# Kidney cortex metabolites in rats with normal glucose or with moderate or severe streptozotocin-induced hyperglycemia

Male Sprague Dawley rats were made diabetic with streptozotocin, a toxin that destroys insulin-producing pancreatic beta cells, while controls received only the citrate buffer vehicle. The diabetic rats then received either a low daily dose of long-acting insulin, which left blood glucose above about 28 mM, or a higher dose that held it near 20 mM. Kidney cortex was extracted and its small polar metabolites, sugars and fatty acids were measured by GC-MS after derivatization.

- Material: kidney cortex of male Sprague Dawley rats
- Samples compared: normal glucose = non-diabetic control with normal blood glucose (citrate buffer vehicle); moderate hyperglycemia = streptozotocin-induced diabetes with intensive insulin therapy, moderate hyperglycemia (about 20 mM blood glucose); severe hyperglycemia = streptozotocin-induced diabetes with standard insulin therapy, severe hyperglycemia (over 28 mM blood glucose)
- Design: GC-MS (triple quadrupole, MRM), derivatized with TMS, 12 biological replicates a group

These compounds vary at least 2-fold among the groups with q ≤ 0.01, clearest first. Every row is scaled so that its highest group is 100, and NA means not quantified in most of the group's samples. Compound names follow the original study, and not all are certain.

Molecule,normal glucose,moderate hyperglycemia,severe hyperglycemia
"1,5-Anhydroglucitol",100,12,3
Palmitoleic acid,49,100,22
Fructose,19,49,100
3-Phenyllactic acid,54,16,100
Glucosamine,24,60,100
Ascorbic acid,20,54,100
2-Aminooctanoic acid,100,87,43
Threonine,100,91,49
Lathosterol,45,72,100
Indole-3-acetic acid,29,62,100
Mesaconic acid,100,67,28
3-Hydroxyisobutyric acid,20,38,100
Isobutyrylglycine,100,85,49
Glucaric acid,50,28,100
GABA,51,39,100
2-Aminoadipic acid,100,99,38
2-Hydroxybutyric acid,21,56,100
2-Hydroxyisovaleric acid,50,53,100
Methylsuccinic acid,100,76,34
Homocystine,65,25,100
Gluconic acid,37,63,100
Ethylmalonic acid,100,93,37
Sorbitol,29,55,100
Galactitol,30,55,100
2-Aminobutyric acid,66,100,34
Fructose 1-phosphate,32,58,100
N-Acetylornithine,25,60,100
Citramalic acid,100,35,90
Spermidine,44,62,100
Aconitic acid,100,49,51
Mannitol,66,38,100

1,5-Anhydroglucitol is highest in normoglycemic cortex and falls sharply with diabetes, as expected because glucose competes with it for renal reabsorption. Products of the polyol pathway, which turns excess glucose into sorbitol and then fructose, rise step by step with glycemia (sorbitol, fructose, galactitol, fructose 1-phosphate), as does 2-hydroxybutyric acid, a known marker of diabetic metabolic stress. Both diabetic groups received streptozotocin, so differences between them reflect glucose level and insulin dose rather than the toxin itself.